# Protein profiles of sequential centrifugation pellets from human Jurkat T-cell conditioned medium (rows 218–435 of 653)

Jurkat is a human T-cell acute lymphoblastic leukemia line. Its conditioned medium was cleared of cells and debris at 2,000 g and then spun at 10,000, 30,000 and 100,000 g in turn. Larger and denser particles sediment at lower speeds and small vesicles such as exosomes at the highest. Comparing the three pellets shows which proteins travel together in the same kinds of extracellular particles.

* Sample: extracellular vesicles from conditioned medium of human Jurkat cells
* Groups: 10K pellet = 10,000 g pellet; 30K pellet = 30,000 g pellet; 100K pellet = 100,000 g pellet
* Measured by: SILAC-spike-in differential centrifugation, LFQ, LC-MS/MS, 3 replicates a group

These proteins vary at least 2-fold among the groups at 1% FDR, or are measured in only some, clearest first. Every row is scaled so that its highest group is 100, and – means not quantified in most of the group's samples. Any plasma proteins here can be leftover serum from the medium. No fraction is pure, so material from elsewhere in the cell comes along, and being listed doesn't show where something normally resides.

* AEBP1 – Adipocyte enhancer-binding protein 1; 10K pellet = 34, 30K pellet = 25, 100K pellet = 100
* TMEM154 – Transmembrane protein 154; 10K pellet = 16, 30K pellet = 48, 100K pellet = 100
* DOCK10 – Dedicator of cytokinesis protein 10; 10K pellet = 27, 30K pellet = 54, 100K pellet = 100
* PIK3R1 – Phosphatidylinositol 3-kinase regulatory subunit alpha; 10K pellet = 29, 30K pellet = 36, 100K pellet = 100
* SLC1A4 – Neutral amino acid transporter A; 10K pellet = 27, 30K pellet = 72, 100K pellet = 100
* MRPL46 – Large ribosomal subunit protein mL46; 10K pellet = 100, 30K pellet = 28, 100K pellet = 18
* RASA3 – Ras GTPase-activating protein 3; 10K pellet = 31, 30K pellet = 66, 100K pellet = 100
* KIF20A – Kinesin-like protein KIF20A; 10K pellet = 100, 30K pellet = 56, 100K pellet = 27
* ILDR2 – Immunoglobulin-like domain-containing receptor 2; 10K pellet = 18, 30K pellet = 26, 100K pellet = 100
* TMEM165 – Putative divalent cation/proton antiporter TMEM165; 10K pellet = 37, 30K pellet = 18, 100K pellet = 100
* COX6B1 – Cytochrome c oxidase subunit 6B1; 10K pellet = 100, 30K pellet = 40, 100K pellet = 24
* ECHS1 – Enoyl-CoA hydratase, mitochondrial; 10K pellet = 100, 30K pellet = 31, 100K pellet = 21
* HLA-B – HLA class I histocompatibility antigen, B alpha chain; 10K pellet = 32, 30K pellet = 66, 100K pellet = 100
* PLSCR3 – Phospholipid scramblase 3; 10K pellet = 24, 30K pellet = 36, 100K pellet = 100
* RFTN1 – Raftlin; 10K pellet = 34, 30K pellet = 66, 100K pellet = 100
* TRAF5 – TNF receptor-associated factor 5; 10K pellet = 100, 30K pellet = 47, 100K pellet = 27
* PTPRA – Receptor-type tyrosine-protein phosphatase alpha; 10K pellet = 30, 30K pellet = 56, 100K pellet = 100
* PRKCB – Protein kinase C beta type; 10K pellet = 26, 30K pellet = 62, 100K pellet = 100
* AIFM1 – Apoptosis-inducing factor 1, mitochondrial; 10K pellet = 100, 30K pellet = 29, 100K pellet = 28
* ITGA5 – Integrin alpha-5; 10K pellet = 28, 30K pellet = 64, 100K pellet = 100
* APBB1IP – Amyloid beta A4 precursor protein-binding family B member 1-interacting protein; 10K pellet = 21, 30K pellet = 50, 100K pellet = 100
* ALYREF – THO complex subunit 4; 10K pellet = 100, 30K pellet = 89, 100K pellet = 28
* GRAP/GRAPL – GRB2-related adapter protein; 10K pellet = 33, 30K pellet = 24, 100K pellet = 100
* CYCS – Cytochrome c; 10K pellet = 100, 30K pellet = 71, 100K pellet = 17
* TANC1 – Protein TANC1; 10K pellet = 28, 30K pellet = 51, 100K pellet = 100
* CLTA – Clathrin light chain A; 10K pellet = 30, 30K pellet = 30, 100K pellet = 100
* ECH1 – Delta(3,5)-Delta(2,4)-dienoyl-CoA isomerase, mitochondrial; 10K pellet = 100, 30K pellet = 43, 100K pellet = 30
* KLRG2 – Killer cell lectin-like receptor subfamily G member 2; 10K pellet = 28, 30K pellet = 53, 100K pellet = 100
* SRC – Proto-oncogene tyrosine-protein kinase Src; 10K pellet = 33, 30K pellet = 72, 100K pellet = 100
* RSL1D1 – Ribosomal L1 domain-containing protein 1; 10K pellet = 40, 30K pellet = 22, 100K pellet = 100
* SF3B2 – Splicing factor 3B subunit 2; 10K pellet = 100, 30K pellet = 84, 100K pellet = 32
* DECR1 – 2,4-dienoyl-CoA reductase [(3E)-enoyl-CoA-producing], mitochondrial; 10K pellet = 100, 30K pellet = 18, 100K pellet = 18
* RP2 – Protein XRP2; 10K pellet = 19, 30K pellet = 85, 100K pellet = 100
* ICAM3 – Intercellular adhesion molecule 3; 10K pellet = 34, 30K pellet = 79, 100K pellet = 100
* SLC16A1 – Monocarboxylate transporter 1; 10K pellet = 36, 30K pellet = 74, 100K pellet = 100
* C1QBP – Complement component 1 Q subcomponent-binding protein, mitochondrial; 10K pellet = 100, 30K pellet = 81, 100K pellet = 18
* CIB1 – Calcium and integrin-binding protein 1; 10K pellet = 29, 30K pellet = 53, 100K pellet = 100
* GNAI3 – Guanine nucleotide-binding protein G(i) subunit alpha-3; 10K pellet = 34, 30K pellet = 77, 100K pellet = 100
* CHMP6 – Charged multivesicular body protein 6; 10K pellet = 20, 30K pellet = 49, 100K pellet = 100
* CEMIP2 – Cell surface hyaluronidase CEMIP2; 10K pellet = 25, 30K pellet = 51, 100K pellet = 100
* PDCD6IP – Programmed cell death 6-interacting protein; 10K pellet = 37, 30K pellet = 35, 100K pellet = 100
* OPA1 – Dynamin-like GTPase OPA1, mitochondrial; 10K pellet = 100, 30K pellet = 20, 100K pellet = 20
* ARPC5L – Actin-related protein 2/3 complex subunit 5-like protein; 10K pellet = 31, 30K pellet = 55, 100K pellet = 100
* NNT – NAD(P) transhydrogenase, mitochondrial; 10K pellet = 100, 30K pellet = 20, 100K pellet = 18
* TLN2 – Talin-2; 10K pellet = 30, 30K pellet = 56, 100K pellet = 100
* RAB35 – Ras-related protein Rab-35; 10K pellet = 36, 30K pellet = 67, 100K pellet = 100
* RAP2B – Ras-related protein Rap-2b; 10K pellet = 33, 30K pellet = 52, 100K pellet = 100
* ACAT1 – Acetyl-CoA acetyltransferase, mitochondrial; 10K pellet = 100, 30K pellet = 39, 100K pellet = 24
* STXBP3 – Syntaxin-binding protein 3; 10K pellet = 35, 30K pellet = 66, 100K pellet = 100
* MVB12A – Multivesicular body subunit 12A; 10K pellet = 25, 30K pellet = 56, 100K pellet = 100
* ANLN – Anillin; 10K pellet = 81, 30K pellet = 100, 100K pellet = 33
* PLCG2 – 1-phosphatidylinositol 4,5-bisphosphate phosphodiesterase gamma-2; 10K pellet = 35, 30K pellet = 57, 100K pellet = 100
* PNMA2 – Paraneoplastic antigen Ma2; 10K pellet = 22, 30K pellet = 41, 100K pellet = 100
* ARPC5 – Actin-related protein 2/3 complex subunit 5; 10K pellet = 38, 30K pellet = 75, 100K pellet = 100
* PRKCH – Protein kinase C eta type; 10K pellet = 30, 30K pellet = 55, 100K pellet = 100
* ARPC1B – Actin-related protein 2/3 complex subunit 1B; 10K pellet = 35, 30K pellet = 66, 100K pellet = 100
* SON – Protein SON; 10K pellet = 100, 30K pellet = 28, 100K pellet = 46
* FERMT3 – Fermitin family homolog 3; 10K pellet = 36, 30K pellet = 62, 100K pellet = 100
* SPRY2 – Protein sprouty homolog 2; 10K pellet = 25, 30K pellet = 28, 100K pellet = 100
* EPHA3 – Ephrin type-A receptor 3; 10K pellet = 33, 30K pellet = 59, 100K pellet = 100
* HHIP – Hedgehog-interacting protein; 10K pellet = 43, 30K pellet = 26, 100K pellet = 100
* PDHA1 – Pyruvate dehydrogenase E1 component subunit alpha, somatic form, mitochondrial; 10K pellet = 100, 30K pellet = 36, 100K pellet = 21
* ARHGAP4 – Rho GTPase-activating protein 4; 10K pellet = 32, 30K pellet = 54, 100K pellet = 100
* CNOT3 – CCR4-NOT transcription complex subunit 3; 10K pellet = 100, 30K pellet = 48, 100K pellet = 22
* AKAP13 – A-kinase anchor protein 13; 10K pellet = 23, 30K pellet = 49, 100K pellet = 100
* VANGL1 – Vang-like protein 1; 10K pellet = 37, 30K pellet = 69, 100K pellet = 100
* ANKIB1 – Ankyrin repeat and IBR domain-containing protein 1; 10K pellet = 21, 30K pellet = 37, 100K pellet = 100
* VAMP7 – Vesicle-associated membrane protein 7; 10K pellet = 31, 30K pellet = 24, 100K pellet = 100
* DENND6A – Protein DENND6A; 10K pellet = 20, 30K pellet = 47, 100K pellet = 100
* ITGB3 – Integrin beta-3; 10K pellet = 34, 30K pellet = 61, 100K pellet = 100
* PKP4 – Plakophilin-4; 10K pellet = 36, 30K pellet = 65, 100K pellet = 100
* LNPEP – Leucyl-cystinyl aminopeptidase; 10K pellet = 36, 30K pellet = 42, 100K pellet = 100
* ACTR2 – Actin-related protein 2; 10K pellet = 36, 30K pellet = 68, 100K pellet = 100
* ITGAV – Integrin alpha-V; 10K pellet = 28, 30K pellet = 56, 100K pellet = 100
* HCLS1 – Hematopoietic lineage cell-specific protein; 10K pellet = 33, 30K pellet = 57, 100K pellet = 100
* GNAI2 – Guanine nucleotide-binding protein G(i) subunit alpha-2; 10K pellet = 38, 30K pellet = 62, 100K pellet = 100
* SLC29A1 – Equilibrative nucleoside transporter 1; 10K pellet = 29, 30K pellet = 55, 100K pellet = 100
* ALDH1B1 – Aldehyde dehydrogenase X, mitochondrial; 10K pellet = 100, 30K pellet = 21, 100K pellet = –
* CAPN5 – Calpain-5; 10K pellet = 34, 30K pellet = 52, 100K pellet = 100
* LAMP2 – Lysosome-associated membrane glycoprotein 2; 10K pellet = 30, 30K pellet = 59, 100K pellet = 100
* SLC39A6 – Zinc transporter ZIP6; 10K pellet = 30, 30K pellet = 54, 100K pellet = 100
* RAB22A – Ras-related protein Rab-22A; 10K pellet = 28, 30K pellet = 54, 100K pellet = 100
* PACSIN2 – Protein kinase C and casein kinase substrate in neurons protein 2; 10K pellet = 39, 30K pellet = 59, 100K pellet = 100
* PDZD11 – PDZ domain-containing protein 11; 10K pellet = 26, 30K pellet = 61, 100K pellet = 100
* SH3KBP1 – SH3 domain-containing kinase-binding protein 1; 10K pellet = 39, 30K pellet = 38, 100K pellet = 100
* ZC3HAV1 – Zinc finger CCCH-type antiviral protein 1; 10K pellet = 41, 30K pellet = 59, 100K pellet = 100
* SCAMP2 – Secretory carrier-associated membrane protein 2; 10K pellet = 38, 30K pellet = 30, 100K pellet = 100
* PLEKHO2 – Pleckstrin homology domain-containing family O member 2; 10K pellet = 26, 30K pellet = 72, 100K pellet = 100
* TIMM10 – Mitochondrial import inner membrane translocase subunit Tim10; 10K pellet = 100, 30K pellet = 40, 100K pellet = 23
* RAP1A – Ras-related protein Rap-1A; 10K pellet = 21, 30K pellet = 42, 100K pellet = 100
* TSG101 – Tumor susceptibility gene 101 protein; 10K pellet = 36, 30K pellet = 34, 100K pellet = 100
* LDLRAD4 – Low-density lipoprotein receptor class A domain-containing protein 4; 10K pellet = 26, 30K pellet = 46, 100K pellet = 100
* VAV3 – Guanine nucleotide exchange factor VAV3; 10K pellet = 25, 30K pellet = 36, 100K pellet = 100
* ATP13A3 – Polyamine-transporting ATPase 13A3; 10K pellet = 33, 30K pellet = 64, 100K pellet = 100
* GLG1 – Golgi apparatus protein 1; 10K pellet = 35, 30K pellet = 31, 100K pellet = 100
* RPL38 – Large ribosomal subunit protein eL38; 10K pellet = 100, 30K pellet = 54, 100K pellet = 30
* P2RY8 – S-geranylgeranyl-glutathione receptor P2RY8; 10K pellet = 24, 30K pellet = 63, 100K pellet = 100
* MYO1F – Unconventional myosin-If; 10K pellet = 20, 30K pellet = 55, 100K pellet = 100
* PRKAG1 – 5'-AMP-activated protein kinase subunit gamma-1; 10K pellet = 33, 30K pellet = 62, 100K pellet = 100
* LCK – Tyrosine-protein kinase Lck; 10K pellet = 41, 30K pellet = 77, 100K pellet = 100
* CLCN3 – H(+)/Cl(-) exchange transporter 3; 10K pellet = 40, 30K pellet = 28, 100K pellet = 100
* MFGE8 – Lactadherin; 10K pellet = 31, 30K pellet = 55, 100K pellet = 100
* RPS12 – Small ribosomal subunit protein eS12; 10K pellet = 100, 30K pellet = 55, 100K pellet = 38
* CTDSP1 – Carboxy-terminal domain RNA polymerase II polypeptide A small phosphatase 1; 10K pellet = 26, 30K pellet = 67, 100K pellet = 100
* ICAM1 – Intercellular adhesion molecule 1; 10K pellet = 39, 30K pellet = 93, 100K pellet = 100
* UQCRQ – Cytochrome b-c1 complex subunit 8; 10K pellet = 100, 30K pellet = 24, 100K pellet = –
* RPS7 – Small ribosomal subunit protein eS7; 10K pellet = 100, 30K pellet = 49, 100K pellet = 24
* ARPC1A – Actin-related protein 2/3 complex subunit 1A; 10K pellet = 35, 30K pellet = 71, 100K pellet = 100
* HRAS – GTPase HRas; 10K pellet = 31, 30K pellet = 54, 100K pellet = 100
* GNG10/DNAJC25 – Guanine nucleotide-binding protein G(I)/G(S)/G(O) subunit gamma-10; 10K pellet = 30, 30K pellet = 52, 100K pellet = 100
* HP1BP3 – Heterochromatin protein 1-binding protein 3; 10K pellet = 50, 30K pellet = 29, 100K pellet = 100
* EDC4 – Enhancer of mRNA-decapping protein 4; 10K pellet = 36, 30K pellet = 22, 100K pellet = 100
* EMSY – BRCA2-interacting transcriptional repressor EMSY; 10K pellet = 23, 30K pellet = 29, 100K pellet = 100
* COX17 – Cytochrome c oxidase copper chaperone; 10K pellet = 100, 30K pellet = 53, 100K pellet = 26
* RRAS – Ras-related protein R-Ras; 10K pellet = 29, 30K pellet = 63, 100K pellet = 100
* CTNNB1 – Catenin beta-1; 10K pellet = 39, 30K pellet = 68, 100K pellet = 100
* LAT – Linker for activation of T-cells family member 1; 10K pellet = 29, 30K pellet = 52, 100K pellet = 100
* CD4 – T-cell surface glycoprotein CD4; 10K pellet = 32, 30K pellet = 69, 100K pellet = 100
* CADM4 – Cell adhesion molecule 4; 10K pellet = 25, 30K pellet = 54, 100K pellet = 100
* GNA15 – Guanine nucleotide-binding protein subunit alpha-15; 10K pellet = 23, 30K pellet = 61, 100K pellet = 100
* FAM136A – Protein FAM136A; 10K pellet = 100, 30K pellet = 24, 100K pellet = 25
* LY9 – T-lymphocyte surface antigen Ly-9; 10K pellet = 32, 30K pellet = 48, 100K pellet = 100
* SIGIRR – Single Ig IL-1-related receptor; 10K pellet = 32, 30K pellet = 44, 100K pellet = 100
* MATR3 – Matrin-3; 10K pellet = 100, 30K pellet = 58, 100K pellet = 37
* NUP205 – Nuclear pore complex protein Nup205; 10K pellet = 100, 30K pellet = 84, 100K pellet = 24
* TCHP – Trichoplein keratin filament-binding protein; 10K pellet = 100, 30K pellet = 84, 100K pellet = 22
* RAP2C – Ras-related protein Rap-2c; 10K pellet = 37, 30K pellet = 66, 100K pellet = 100
* VTI1A – Vesicle transport through interaction with t-SNAREs homolog 1A; 10K pellet = 26, 30K pellet = 26, 100K pellet = 100
* SPTBN1 – Spectrin beta chain, non-erythrocytic 1; 10K pellet = 83, 30K pellet = 100, 100K pellet = 42
* PSD4 – PH and SEC7 domain-containing protein 4; 10K pellet = 34, 30K pellet = 62, 100K pellet = 100
* SPTAN1 – Spectrin alpha chain, non-erythrocytic 1; 10K pellet = 91, 30K pellet = 100, 100K pellet = 40
* LAIR1 – Leukocyte-associated immunoglobulin-like receptor 1; 10K pellet = 34, 30K pellet = 57, 100K pellet = 100
* PRKCD – Protein kinase C delta type; 10K pellet = 30, 30K pellet = 44, 100K pellet = 100
* MRPS28 – Small ribosomal subunit protein bS1m; 10K pellet = 100, 30K pellet = 39, 100K pellet = 24
* ECE1 – Endothelin-converting enzyme 1; 10K pellet = 35, 30K pellet = 58, 100K pellet = 100
* GYG1 – Glycogenin-1; 10K pellet = 100, 30K pellet = 69, 100K pellet = 25
* TTC7B – Tetratricopeptide repeat protein 7B; 10K pellet = 24, 30K pellet = 46, 100K pellet = 100
* GLIPR2 – Golgi-associated plant pathogenesis-related protein 1; 10K pellet = 41, 30K pellet = 71, 100K pellet = 100
* LAMTOR5 – Ragulator complex protein LAMTOR5; 10K pellet = 56, 30K pellet = 23, 100K pellet = 100
* RPS21 – Small ribosomal subunit protein eS21; 10K pellet = 100, 30K pellet = 54, 100K pellet = 30
* CD28 – T-cell-specific surface glycoprotein CD28; 10K pellet = 34, 30K pellet = 48, 100K pellet = 100
* CSK – Tyrosine-protein kinase CSK; 10K pellet = 37, 30K pellet = 64, 100K pellet = 100
* VPS28 – Vacuolar protein sorting-associated protein 28 homolog; 10K pellet = 35, 30K pellet = 46, 100K pellet = 100
* SLC16A7 – Monocarboxylate transporter 2; 10K pellet = 35, 30K pellet = 66, 100K pellet = 100
* JUP – Junction plakoglobin; 10K pellet = 36, 30K pellet = 66, 100K pellet = 100
* EMB – Embigin; 10K pellet = 35, 30K pellet = 75, 100K pellet = 100
* CCM2 – Cerebral cavernous malformations 2 protein; 10K pellet = 32, 30K pellet = 67, 100K pellet = 100
* C1orf21 – Uncharacterized protein C1orf21; 10K pellet = 28, 30K pellet = 55, 100K pellet = 100
* GNAQ – Guanine nucleotide-binding protein G(q) subunit alpha; 10K pellet = 39, 30K pellet = 68, 100K pellet = 100
* SLC38A5 – Sodium-coupled neutral amino acid transporter 5; 10K pellet = 33, 30K pellet = 64, 100K pellet = 100
* FMNL2 – Formin-like protein 2; 10K pellet = 33, 30K pellet = 67, 100K pellet = 100
* PDCD10 – Programmed cell death protein 10; 10K pellet = 39, 30K pellet = 73, 100K pellet = 100
* PTPRK – Receptor-type tyrosine-protein phosphatase kappa; 10K pellet = 33, 30K pellet = 56, 100K pellet = 100
* CD226 – CD226 antigen; 10K pellet = 27, 30K pellet = 76, 100K pellet = 100
* GPA33 – Cell surface A33 antigen; 10K pellet = 33, 30K pellet = 69, 100K pellet = 100
* CHCHD3 – MICOS complex subunit MIC19; 10K pellet = 100, 30K pellet = 39, 100K pellet = 29
* PPP1R12A – Protein phosphatase 1 regulatory subunit 12A; 10K pellet = 100, 30K pellet = 83, 100K pellet = 42
* LIMS1 – LIM and senescent cell antigen-like-containing domain protein 1; 10K pellet = 27, 30K pellet = 55, 100K pellet = 100
* NRAS – GTPase NRas; 10K pellet = 35, 30K pellet = 74, 100K pellet = 100
* HNRNPH2 – Heterogeneous nuclear ribonucleoprotein H2; 10K pellet = 100, 30K pellet = 48, 100K pellet = 24
* RNF130 – E3 ubiquitin-protein ligase RNF130; 10K pellet = 33, 30K pellet = 54, 100K pellet = 100
* RAB12 – Ras-related protein Rab-12; 10K pellet = 27, 30K pellet = 55, 100K pellet = 100
* THY1 – Thy-1 membrane glycoprotein; 10K pellet = 35, 30K pellet = 66, 100K pellet = 100
* PI4KA – Phosphatidylinositol 4-kinase alpha; 10K pellet = 39, 30K pellet = 81, 100K pellet = 100
* ITGB1BP1 – Integrin beta-1-binding protein 1; 10K pellet = 31, 30K pellet = 52, 100K pellet = 100
* CXADR – Coxsackievirus and adenovirus receptor; 10K pellet = 33, 30K pellet = 50, 100K pellet = 100
* PACSIN3 – Protein kinase C and casein kinase substrate in neurons protein 3; 10K pellet = 38, 30K pellet = 60, 100K pellet = 100
* DIP2A – Disco-interacting protein 2 homolog A; 10K pellet = 28, 30K pellet = 53, 100K pellet = 100
* KRAS – GTPase KRas; 10K pellet = 37, 30K pellet = 82, 100K pellet = 100
* SPRED2 – Sprouty-related, EVH1 domain-containing protein 2; 10K pellet = 33, 30K pellet = 59, 100K pellet = 100
* CD2BP2 – CD2 antigen cytoplasmic tail-binding protein 2; 10K pellet = 100, 30K pellet = 49, 100K pellet = 28
* SKI – Ski oncogene; 10K pellet = 25, 30K pellet = –, 100K pellet = 100
* GNB1 – Guanine nucleotide-binding protein G(I)/G(S)/G(T) subunit beta-1; 10K pellet = 42, 30K pellet = 75, 100K pellet = 100
* STX4 – Syntaxin-4; 10K pellet = 42, 30K pellet = 74, 100K pellet = 100
* SLC43A1 – Large neutral amino acids transporter small subunit 3; 10K pellet = 36, 30K pellet = 57, 100K pellet = 100
* MYH10 – Myosin-10; 10K pellet = 82, 30K pellet = 100, 100K pellet = 42
* NEDD4 – E3 ubiquitin-protein ligase NEDD4; 10K pellet = 35, 30K pellet = 49, 100K pellet = 100
* RAB8B – Ras-related protein Rab-8B; 10K pellet = 40, 30K pellet = 71, 100K pellet = 100
* RPS17 – Small ribosomal subunit protein eS17; 10K pellet = 100, 30K pellet = 58, 100K pellet = 37
* SCAMP1 – Secretory carrier-associated membrane protein 1; 10K pellet = 50, 30K pellet = 33, 100K pellet = 100
* TM9SF4 – Transmembrane 9 superfamily member 4; 10K pellet = 54, 30K pellet = 30, 100K pellet = 100
* HNRNPH3 – Heterogeneous nuclear ribonucleoprotein H3; 10K pellet = 100, 30K pellet = 54, 100K pellet = 37
* ETFB – Electron transfer flavoprotein subunit beta; 10K pellet = 100, 30K pellet = 48, 100K pellet = 40
* RAB7A – Ras-related protein Rab-7a; 10K pellet = 44, 30K pellet = 66, 100K pellet = 100
* SSBP1 – Single-stranded DNA-binding protein, mitochondrial; 10K pellet = 100, 30K pellet = 40, 100K pellet = 29
* PTPRC – Receptor-type tyrosine-protein phosphatase C; 10K pellet = 45, 30K pellet = 83, 100K pellet = 100
* RAP2A – Ras-related protein Rap-2a; 10K pellet = 35, 30K pellet = 61, 100K pellet = 100
* LRRFIP2 – Leucine-rich repeat flightless-interacting protein 2; 10K pellet = 95, 30K pellet = 100, 100K pellet = 39
* ABR – Active breakpoint cluster region-related protein; 10K pellet = 38, 30K pellet = 68, 100K pellet = 100
* VAMP2 – Vesicle-associated membrane protein 2; 10K pellet = 30, 30K pellet = 54, 100K pellet = 100
* CNPY2 – Protein canopy homolog 2; 10K pellet = 100, 30K pellet = 47, 100K pellet = 30
* CD38 – ADP-ribosyl cyclase/cyclic ADP-ribose hydrolase 1; 10K pellet = 33, 30K pellet = 63, 100K pellet = 100
* ATP2C1 – Calcium-transporting ATPase type 2C member 1; 10K pellet = 44, 30K pellet = 34, 100K pellet = 100
* ARPC2 – Actin-related protein 2/3 complex subunit 2; 10K pellet = 38, 30K pellet = 84, 100K pellet = 100
* HLA-A – HLA class I histocompatibility antigen, A alpha chain; 10K pellet = 42, 30K pellet = 80, 100K pellet = 100
* RNF11 – RING finger protein 11; 10K pellet = 30, 30K pellet = 51, 100K pellet = 100
* SCAMP3 – Secretory carrier-associated membrane protein 3; 10K pellet = 51, 30K pellet = 37, 100K pellet = 100
* GNAS – Guanine nucleotide-binding protein G(s) subunit alpha isoforms short; 10K pellet = 37, 30K pellet = 73, 100K pellet = 100
* ACTR3 – Actin-related protein 3; 10K pellet = 43, 30K pellet = 78, 100K pellet = 100
* DDAH2 – Putative hydrolase DDAH2; 10K pellet = 36, 30K pellet = 82, 100K pellet = 100
* FERMT2 – Fermitin family homolog 2; 10K pellet = 30, 30K pellet = 39, 100K pellet = 100
* SLC26A2 – Sulfate transporter; 10K pellet = 29, 30K pellet = 67, 100K pellet = 100
* FUBP1 – Far upstream element-binding protein 1; 10K pellet = 100, 30K pellet = 57, 100K pellet = 34
* CD1B – T-cell surface glycoprotein CD1b; 10K pellet = 32, 30K pellet = 59, 100K pellet = 100
* FMNL1 – Formin-like protein 1; 10K pellet = 45, 30K pellet = 82, 100K pellet = 100
* UBTD2 – Ubiquitin domain-containing protein 2; 10K pellet = 36, 30K pellet = 65, 100K pellet = 100
* MYO18A – Unconventional myosin-XVIIIa; 10K pellet = 96, 30K pellet = 100, 100K pellet = 48
* HINT2 – Adenosine 5'-monophosphoramidase HINT2; 10K pellet = 100, 30K pellet = 36, 100K pellet = 29
* CD3E – T-cell surface glycoprotein CD3 epsilon chain; 10K pellet = 37, 30K pellet = 45, 100K pellet = 100
* ZNRF2 – E3 ubiquitin-protein ligase ZNRF2; 10K pellet = 34, 30K pellet = 60, 100K pellet = 100
* PPP1R16B – Protein phosphatase 1 regulatory inhibitor subunit 16B; 10K pellet = 29, 30K pellet = 42, 100K pellet = 100
* PELI2 – E3 ubiquitin-protein ligase pellino homolog 2; 10K pellet = 38, 30K pellet = 64, 100K pellet = 100
* SLA – Src-like-adapter; 10K pellet = 32, 30K pellet = 38, 100K pellet = 100
* VPS37B – Vacuolar protein sorting-associated protein 37B; 10K pellet = 29, 30K pellet = 30, 100K pellet = 100
* TLN1 – Talin-1; 10K pellet = 36, 30K pellet = 56, 100K pellet = 100
* TPR – Nucleoprotein TPR; 10K pellet = 100, 30K pellet = 58, 100K pellet = 36
* FAS – Tumor necrosis factor receptor superfamily member 6; 10K pellet = 35, 30K pellet = 71, 100K pellet = 100
* RRAS2 – Ras-related protein R-Ras2; 10K pellet = 40, 30K pellet = 62, 100K pellet = 100